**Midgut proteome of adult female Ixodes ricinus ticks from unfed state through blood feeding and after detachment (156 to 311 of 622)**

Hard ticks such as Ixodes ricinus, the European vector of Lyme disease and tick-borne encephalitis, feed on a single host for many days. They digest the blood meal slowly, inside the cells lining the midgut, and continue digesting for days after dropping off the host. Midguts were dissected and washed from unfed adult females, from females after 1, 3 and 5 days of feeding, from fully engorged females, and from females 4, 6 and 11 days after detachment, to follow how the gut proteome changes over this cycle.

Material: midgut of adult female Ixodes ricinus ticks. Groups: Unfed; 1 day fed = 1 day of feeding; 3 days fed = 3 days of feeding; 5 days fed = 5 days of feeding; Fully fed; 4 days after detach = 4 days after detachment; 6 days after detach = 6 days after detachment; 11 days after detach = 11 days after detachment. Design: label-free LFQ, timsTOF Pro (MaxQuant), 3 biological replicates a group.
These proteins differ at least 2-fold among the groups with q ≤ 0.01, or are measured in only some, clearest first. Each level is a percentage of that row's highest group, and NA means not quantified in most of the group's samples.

| gene or accession | name | Unfed | 1 day fed | 3 days fed | 5 days fed | Fully fed | 4 days after detach | 6 days after detach | 11 days after detach |
| --- | --- | --- | --- | --- | --- | --- | --- | --- | --- |
| V5I4H7 | Putative catalytic domain of chitin deacetylase-like protein | NA | 100 | 88 | 71 | 30 | 16 | NA | 14 |
| V5IFR2 | putative asparaginyl peptidase, partial | 29 | 17 | 69 | 100 | 70 | 37 | 25 | 60 |
| V5HF90 | putative alternative splicing factor, partial | 19 | NA | NA | 15 | 67 | 100 | 95 | 81 |
| A0A0K8R7S4 | Putative troponin i | 27 | 20 | 28 | 96 | 100 | 66 | 47 | 32 |
| A0A131XUM8 | RRM domain-containing protein | 100 | 42 | 31 | 41 | 28 | 71 | 75 | 79 |
| A0A131XYQ3 | putative conserved plasma membrane protein | 71 | 100 | 64 | 13 | NA | NA | NA | NA |
| A0A131Y580 | putative dihydrolipoamide succinyltransferase 2-oxoglutarate dehydrogenase e2 subunit | 53 | 51 | 100 | 43 | 18 | 15 | 18 | 44 |
| A0A131Y187 | putative imp dehydrogenase/gmp reductase | 100 | 77 | 32 | 35 | 63 | 92 | 76 | 81 |
| V5HJX1 | putative 60 kda heat shock protein mitochondrial, partial | 50 | 100 | 92 | 56 | 34 | 38 | 36 | 28 |
| A0A131XZ04 | putative prohibitins and stomatins of the pid superfamily protein | 100 | 33 | 20 | NA | NA | NA | NA | 13 |
| A0A131XX59 | IDP | 33 | 15 | 20 | 26 | 28 | 29 | 29 | 100 |
| A0A0K8RHM7 | 60S ribosomal protein L23 | 13 | 61 | 100 | 39 | 33 | 52 | 54 | 35 |
| V5GYK8 | Spectrin beta chain | 100 | 27 | 18 | 37 | 40 | 19 | 27 | 39 |
| V5HZA2 | Putative splicing factor proline-and glutamine-rich | 100 | 47 | 51 | 26 | 25 | NA | 20 | 12 |
| A0A131Y0D6 | putative enoyl-coa hydratase, partial | 31 | 54 | 100 | 34 | 17 | 19 | 15 | 15 |
| A0A131YB55 | putative secreted protein | NA | NA | 15 | 56 | 100 | 39 | 21 | 47 |
| V5HHG8 | 40S ribosomal protein S30 | 8 | 17 | 20 | 14 | 12 | 43 | 100 | 16 |
| V5H8F9 | Solute carrier organic anion transporter family member | 100 | 55 | 15 | NA | NA | NA | NA | NA |
| A0A131Y342 | putative s-adenosylcysteine hydrolase | 100 | 53 | 38 | 42 | 19 | 14 | NA | 32 |
| A0A0K8RGG2 | Heat shock protein 83 | 19 | 45 | 84 | 100 | 37 | 44 | 35 | 43 |
| A0A147BL70 | Putative formyltetrahydrofolate dehydrogenase | 100 | 52 | 11 | 35 | 26 | 12 | NA | 26 |
| A0A131Y517 | putative ribosome-binding protein 1 | 27 | 46 | 38 | 59 | 61 | 72 | 92 | 100 |
| Irseq_655487 | putative methanethiol oxidase | 18 | 14 | 20 | 29 | 10 | 14 | 13 | 100 |
| A0A131Y4L7 | putative glycine/serine hydroxymethyltransferase | 28 | 20 | 20 | 17 | 22 | NA | 19 | 100 |
| A0A0K8R7L2 | putative copper chaperone atox1 copper chaperone atox1 ixodes ricinus | 35 | 18 | 11 | 19 | 32 | 65 | 100 | 34 |
| V5HVD8 | Putative ventricular cardiac muscle cell development | 96 | 48 | 21 | 42 | 100 | 79 | 79 | 34 |
| A0A0K8RCL3 | 60S ribosomal protein L36 | NA | 51 | 87 | 23 | NA | 56 | 100 | 19 |
| V5HSY5 | putative electron transfer flavoprotein ubiquinone oxidoreductase | 100 | 58 | 29 | 15 | NA | NA | NA | NA |
| A0A0K8RLA4 | Putative translation initiation inhibitor | 51 | 27 | 31 | 27 | 64 | 78 | 100 | 79 |
| A0A0K8RNI3 | putative mitochondrial volatge dependent anion-selective channel ixodes ricinus | 100 | 91 | 96 | 48 | 20 | 30 | 35 | 46 |
| A0A131Y447 | putative profilin binds actin monomers | 100 | 42 | 19 | 38 | 26 | 17 | 19 | 39 |
| A0A131XXE5 | putative chaperonin complex component tcp-1 epsilon subunit cct5 | 71 | 70 | 100 | 91 | 40 | 53 | 21 | 45 |
| A0A131XW16 | putative golgin subfamily protein | 12 | NA | NA | 8 | NA | 21 | 40 | 100 |
| A0A0K8R804 | Putative 60s ribosomal protein l10 | 41 | 87 | 100 | 55 | NA | 14 | 30 | 65 |
| V5IDG7 | Putative tick til 3 | NA | NA | NA | NA | 21 | 91 | 100 | 77 |
| V5HEB4 | putative titin - 10 OH-glycosylation sites | 100 | 36 | 64 | 77 | NA | NA | 15 | 61 |
| A0A131Y8W8 | putative ml domain-containing protein, partial | NA | NA | 16 | 73 | 100 | 48 | 17 | 11 |
| A0A0K8RHC8 | Superoxide dismutase | 69 | 44 | 22 | 46 | 92 | 100 | 92 | 52 |
| A0A131Y4M7 | putative creatine kinase, partial | 39 | 19 | 59 | 100 | 29 | 16 | 17 | 25 |
| A0A0K8RAB8 | Putative histone h1 | 83 | 100 | 46 | 69 | 22 | 26 | 54 | 25 |
| V5H9H0 | putative asparaginase | NA | NA | NA | 12 | 24 | 46 | 94 | 100 |
| A0A0K8RIU3 | putative heat shock 70 kda protein 5 | 26 | 58 | 68 | 80 | 71 | 90 | 84 | 100 |
| rpl4 | Putative ribosomal protein | 22 | 71 | 100 | 36 | 12 | 29 | 62 | 28 |
| A0A0K8RL54 | putative fructose-biphosphate aldolase | 100 | 71 | 47 | 40 | 30 | 33 | 38 | 49 |
| A0A131XXI3 | putative rna-binding protein fusilli - probable fragment | 73 | 100 | 88 | 57 | 29 | 35 | 24 | 22 |
| A0A6B0VEP9 | Putative saposin | 7 | NA | NA | 9 | 100 | 93 | 76 | 32 |
| A0A147BH31 | Nucleoprotein TPR | 100 | 32 | 38 | 39 | NA | NA | NA | 24 |
| A0A6B0VG57 | Putative molecular chaperone grp170/sil1 hsp70 superfamily protein | NA | 34 | 50 | 100 | 26 | 19 | 22 | 36 |
| A0A0K8RC31 | Putative macrophage migration inhibitory factor | 100 | 48 | 30 | 11 | 25 | 39 | 30 | 36 |
| A0A0K8RPK0 | Putative 40s ribosomal protein | 17 | 34 | 51 | 100 | 45 | 53 | 26 | 49 |
| A0A0K8R6D3 | Methenyltetrahydrofolate cyclohydrolase | 100 | 72 | 42 | 36 | 27 | 39 | 44 | 44 |
| A0A131Y2B4 | putative prohibitin | 100 | 66 | 55 | 30 | 26 | 32 | 28 | 26 |
| A0A090XC63 | putative moesin/ezrin/radixin protein 1 | 45 | 35 | 62 | 100 | 56 | 23 | 29 | 65 |
| A0A0K8R3S4 | Protein disulfide-isomerase | 26 | 40 | 69 | 98 | 74 | 100 | 69 | 93 |
| A0A0K8R3P5 | Phosphoenolpyruvate carboxykinase (GTP) | 77 | 100 | 61 | 39 | 30 | 35 | 26 | 51 |
| A0A0K8R4D7 | putative ubiquinol cytochrome c reductase | 100 | 88 | 69 | 63 | 41 | 28 | 20 | 33 |
| A0A0K8R9L7 | putative sorting nexin | 23 | 29 | 55 | 53 | 100 | 37 | 57 | 45 |
| A0A6B0UPR5 | 40S ribosomal protein S26 | 30 | 100 | 77 | 38 | NA | 10 | 22 | NA |
| A0A0K8RH73 | putative ribosomal protein l12 | 50 | 100 | 97 | 28 | NA | 31 | 32 | 21 |
| V5I183 | putative aconitase/aconitase aconitase superfamily | 63 | 45 | 31 | 19 | 21 | 42 | 35 | 100 |
| A0A131Y769 | putative 60s acidic ribosomal protein p1, partial | 28 | 34 | 42 | 35 | 55 | 92 | 100 | 85 |
| V5H192 | putative academ-2 adi, partial | 20 | 26 | 68 | 100 | 37 | 39 | 22 | 23 |
| A0A0K8RNZ5 | Putative glyoxylase | 100 | 22 | 14 | NA | NA | NA | NA | NA |
| V5HNG2 | Putative nebulin repeat protein | 100 | 35 | 29 | 53 | 30 | 22 | 42 | 18 |
| A0A0K8RA69 | Putative 16 kDa thioredoxion | 67 | 18 | 21 | 30 | 29 | 31 | 66 | 100 |
| A0A0K8RQ35 | 40S ribosomal protein S8 | 40 | 82 | 100 | 26 | NA | 15 | 47 | 22 |
| A0A6B0VAR3 | putative rab protein geranylgeranyltransferase component a | 95 | 94 | 100 | 91 | 45 | 33 | 23 | 53 |
| V5H1L6 | Putative catalytic domain of chitin deacetylase-like protein | NA | 62 | 100 | 43 | 31 | NA | NA | NA |
| A0A0K8RJ91 | Protein disulfide-isomerase | NA | NA | 9 | NA | 42 | 81 | 100 | 46 |
| A0A131Y0C2 | putative chaperonin complex component tcp-1 eta subunit cct7 | 68 | 63 | 96 | 100 | 44 | 22 | 24 | 59 |
| V5HFD4 | Putative serine protease-like protein | 100 | NA | 6 | 9 | 40 | 24 | NA | NA |
| A0A131Y1X7 | putative 5-phosphoribosylglycinamide formyltransferase | 100 | 51 | 76 | 98 | 28 | 23 | 23 | 65 |
| A0A0K8R849 | putative mitochondrial import inner membrane transloc | 40 | 28 | 26 | 39 | 99 | 100 | 70 | 44 |
| A7UAJ2 | ML-domain containing protein | NA | NA | NA | 36 | 60 | 100 | NA | 17 |
| A0A147BSS4 | Putative biotinidase and vanin | 28 | 43 | 70 | 80 | 57 | 36 | 24 | 100 |
| A0A131XZU4 | putative rna-binding protein musashi | 31 | 29 | 30 | 36 | 73 | 81 | 100 | 52 |
| A0A131XXT4 | putative enoyl-coa hydratase | 100 | 72 | 48 | 29 | 22 | 17 | 23 | 41 |
| A0A6B0V7P1 | Putative tumor protein d52 family | 18 | NA | NA | NA | NA | 100 | 96 | NA |
| A0A0K8RE86 | Putative heat shock protein | 68 | 100 | 100 | 70 | 31 | 28 | 46 | 56 |
| A0A131Y6H4 | putative rna-binding protein la | 36 | 19 | 31 | 60 | 87 | 63 | 50 | 100 |
| V5IJW4 | putative inactive selenide - probable fragment | 100 | 79 | 75 | 43 | 19 | NA | NA | 21 |
| A0A6B0VG42 | Putative netrin axonal chemotropic factor | 100 | 62 | 31 | 24 | 18 | 18 | 40 | 44 |
| V5H559 | putative secreted protein precursor, partial | 100 | 48 | 14 | NA | NA | NA | 38 | NA |
| A0A147BXB7 | Putative cell adhesion molecule | NA | NA | 16 | 74 | NA | NA | 96 | 100 |
| A0A0K8RIT7 | Putative regulatory subunit of protein phosphatase 1 ppz1p and subunit of ppcdc | 44 | 26 | 16 | 28 | 80 | 100 | 76 | 19 |
| A0A090XBR7 | putative niemann-pick | 12 | NA | 100 | 95 | NA | NA | NA | 19 |
| V5ICR4 | putative tetraspanin family ixodes ricinus - probable fragment - signalP detected - 2 predicted membrane helices - GPI anchored | 100 | 57 | 20 | NA | NA | NA | NA | NA |
| A0A131XSG9 | putative eukaryotic translation initiation factor 3 subunit d | 60 | 79 | 100 | 88 | NA | 34 | 37 | 20 |
| A0A090X7H4 | putative ubiquitin-like modifier-activating enzyme 1 | 56 | 61 | 100 | 88 | 30 | 33 | 20 | 38 |
| V5I1C9 | Putative conserved secreted protein | 100 | 35 | 21 | NA | NA | NA | NA | NA |
| V5HM28 | putative 40s ribosomal protein s27 | 60 | 100 | 75 | 39 | 28 | NA | 46 | 24 |
| A0A0K8RBC3 | 60S ribosomal protein L40 | 18 | 29 | 65 | NA | 30 | 35 | 100 | NA |
| A0A090X8N8 | Glutathione peroxidase | 100 | 72 | 31 | 25 | NA | NA | 29 | 34 |
| Irseq_1238865 | putative aminopeptidase | 43 | 28 | 27 | 44 | 100 | 54 | 31 | 93 |
| A0A0K8RAS4 | Putative 60s ribosomal protein l26 | NA | 45 | 100 | NA | NA | NA | 65 | 20 |
| A0A0K8R9S5 | Putative dna-binding protein of the nucleobindin family | NA | NA | 12 | 65 | 100 | 92 | 75 | 97 |
| A0A131Y3Z5 | putative replication factor-a protein 1, partial | 100 | 17 | NA | 10 | NA | NA | NA | NA |
| GAPDH | Glyceraldehyde-3-phosphate dehydrogenase | 100 | 62 | 57 | 34 | 29 | 32 | 30 | 42 |
| V5HKG2 | 60S ribosomal protein L34 | 31 | 74 | 100 | NA | NA | NA | 38 | 24 |
| Irseq_1024096 | putative o-methyltransferase | 100 | 39 | 20 | NA | NA | NA | NA | NA |
| GST1 | Heme-inducible glutathione S-transferase | 30 | 29 | 81 | 100 | 53 | 30 | 31 | 52 |
| A0A147BGH0 | putative superoxide dismutase cu-zn - signalP detected | NA | NA | NA | NA | 18 | 46 | 100 | 8 |
| V5GGE1 | putative influenza virus ns1a-binding protein | 100 | 11 | NA | 18 | 22 | NA | NA | 19 |
| V5HC54 | Putative beta-spectrin | 100 | 53 | 40 | 66 | 31 | 29 | 28 | 54 |
| A0A131XXH7 | Proteasome subunit alpha type | 100 | 56 | 57 | 18 | NA | NA | NA | 26 |
| A0A131Y0B8 | putative nucleoside diphosphate-sugar hydrolase of the mutt nudix family | 100 | 61 | 20 | NA | 42 | NA | NA | 32 |
| A0A0K8R3X9 | Putative metalloexopeptidase | 65 | 31 | 52 | 55 | NA | 23 | NA | 100 |
| A0A131Y5I8 | putative the pb1 domain found in tfg protein, partial | 48 | NA | 20 | 35 | 64 | 94 | 100 | 57 |
| A0A0K8RPW3 | 60S ribosomal protein L17 | NA | 50 | 100 | 32 | NA | 28 | 50 | 45 |
| V5HQ82 | Putative tho complex subunit 4 | 45 | 44 | 37 | 42 | 82 | 100 | 90 | 26 |
| V5HHX5 | Putative rgs-gaip | 100 | 40 | 25 | 21 | NA | NA | NA | NA |
| A0A131XPJ8 | putative 60s ribosomal protein l5 | 18 | 28 | 84 | 100 | NA | 39 | 15 | 45 |
| A0A0K8RNV1 | Putative til domain protein | 15 | 18 | NA | NA | 67 | 100 | 52 | NA |
| V5HSI0 | Putative farnesoic acid o-methyltransferase | NA | NA | 35 | 14 | 6 | 47 | 100 | 40 |
| A0A131Y8Y7 | putative ubiquitin c-terminal hydrolase uchl1 | 100 | 38 | 24 | 41 | NA | NA | NA | 31 |
| A0A0K8RD43 | Putative ribosomal protein | 25 | 80 | 100 | 30 | NA | NA | NA | 52 |
| v-ATPase | putative vacuolar h+-atpase v1 sector subunit b | 95 | 54 | 75 | 100 | 20 | NA | 32 | 65 |
| V5H2Q9 | Putative cordon-bleu protein | 22 | NA | 27 | 37 | 100 | NA | NA | NA |
| Irseq_666965 | putative alpha-2-macroglobulin receptor-associated protein ornithodoros erraticus - signalP detected | NA | NA | 22 | 66 | 93 | 98 | 100 | 50 |
| V5HC41 | Putative secreted protein | NA | NA | NA | NA | NA | 15 | 100 | 81 |
| A0A0K8RI59 | putative translation initiation factor 5a | 43 | 32 | 38 | 73 | 87 | 100 | 85 | 71 |
| A0A0K8RNR6 | 40S ribosomal protein S15 | 34 | 66 | 100 | 64 | 26 | 64 | 90 | 88 |
| A0A0K8RHY9 | 40S ribosomal protein S12 | 36 | 41 | 49 | 53 | 62 | 100 | 99 | 79 |
| V5IFD2 | Putative vasa intronic protein | 41 | 32 | 31 | 33 | 77 | 95 | 100 | 50 |
| V5I554 | putative gmp synthase | 100 | 75 | 71 | 70 | 23 | 51 | 49 | 67 |
| A0A131XY70 | Putative aldehyde dehydrogenase | 21 | NA | 42 | 100 | 72 | 72 | 52 | 83 |
| A0A131YAX9 | putative microtubule-associated protein futsch, partial | NA | NA | 18 | 100 | 42 | NA | NA | 17 |
| A0A0K8RGA7 | Putative dorsal switch protein 1 | 100 | 30 | 23 | 28 | 43 | 40 | 43 | 42 |
| A0A0K8RBW6 | Putative ubiquitin-conjugating enzyme e2 | 100 | 56 | 34 | 22 | NA | NA | 25 | NA |
| A0A131XUN1 | putative hydroxysteroid dehydrogenase-like protein 2 | 100 | 90 | 51 | 46 | 23 | 22 | NA | 31 |
| V5HN59 | Thioredoxin | NA | NA | NA | 90 | NA | NA | 21 | 100 |
| TUBB | putative alpha tubulin | 100 | 64 | 68 | 83 | 58 | 42 | 30 | 45 |
| A0A0K8R9F2 | Translationally-controlled tumor protein homolog | 30 | 38 | 50 | 55 | 62 | 100 | 85 | 90 |
| A0A131XSL7 | putative peritrophic membrane chitin binding protein, partial | NA | NA | NA | NA | NA | 35 | 20 | 100 |
| A0A0K8RHM9 | putative glutathione s-transferase | 54 | 43 | 35 | 25 | NA | NA | 30 | 100 |
| A0A0K8R390 | Putative amino acid transporter | 32 | 33 | 47 | 44 | 77 | 100 | 82 | 64 |
| A0A131Y0W7 | putative glycine cleavage system h protein lipoate-binding | 34 | 33 | 43 | 49 | 80 | 100 | 97 | 89 |
| A0A131Y5D8 | putative serine protease inhibitor | NA | NA | NA | NA | NA | 60 | 100 | 23 |
| A0A0K8RA30 | putative ribosomal protein l27a | 24 | 82 | 100 | 28 | NA | 33 | 38 | 32 |
| A0A0K8R7T4 | putative rna recognition motif 2 in serine/arginine-rich splicing factor 4 - 26 OH-glycosylation sites - 26 NetOglyc sites | 100 | NA | NA | NA | NA | NA | 87 | 29 |
| A0A0K8RFW1 | putative electron transfer flavoprotein | 92 | 47 | 77 | 100 | 57 | 32 | 24 | 64 |
| A0A131XXD0 | putative sulfotransferase, partial | 100 | 59 | 29 | 33 | NA | NA | NA | 34 |
| A0A131XSV0 | putative ras gtpase-activating protein-binding protein 2-like isoform x3 | 36 | 100 | 80 | 50 | 60 | NA | NA | 20 |
| A0A0K8RL46 | putative glutathione s-transferase | 95 | 93 | 26 | NA | NA | NA | 27 | 100 |
| V5H4U1 | Putative conserved secreted protein | NA | NA | NA | NA | 10 | NA | NA | 100 |
| A0A0K8RBK9 | protein phosphatase 1 catalytic subunit beta isoform 1 - 13 OH-glycosylation sites - 13 NetOglyc sites | 54 | 83 | 83 | 100 | 27 | NA | NA | 29 |
| A0A131XZW7 | putative glycine/serine hydroxymethyltransferase, partial | 81 | 56 | 62 | 100 | 51 | 40 | 23 | 79 |
| V5HE81 | Putative y-box-binding protein 2-a | 74 | 49 | 21 | 28 | 51 | 51 | 100 | 47 |
| A0A0K8RHK5 | putative calmodulin | 16 | NA | NA | 26 | 81 | 39 | 43 | 100 |
| rpl32 | 60S ribosomal protein L32 | 28 | 82 | 100 | NA | NA | NA | NA | NA |
| A0A131Y0A4 | putative nadh-ubiquinone oxidoreductase ndufs3/30 kda subunit | 89 | 100 | 75 | 46 | NA | NA | 29 | 26 |
| A0A131Y6K8 | putative secreted cysteine rich protein, partial | NA | NA | NA | NA | 21 | 100 | 59 | 13 |
| A0A0K8R7Q8 | Uncharacterized protein | 35 | 38 | 31 | 69 | 93 | 100 | 88 | 100 |
| A0A131Y9N9 | putative secreted protein precursor | 28 | 50 | 72 | 96 | 100 | 59 | 73 | 26 |
| A0A090XAP8 | Putative leucine-rich acidic nuclear protein | 100 | 30 | 25 | 82 | 82 | 47 | 38 | 86 |
| A0A147BTT7 | Putative very long-chain specific acyl-coa dehydrogenase mitochondrial-like protein | 100 | 88 | 27 | NA | NA | NA | NA | NA |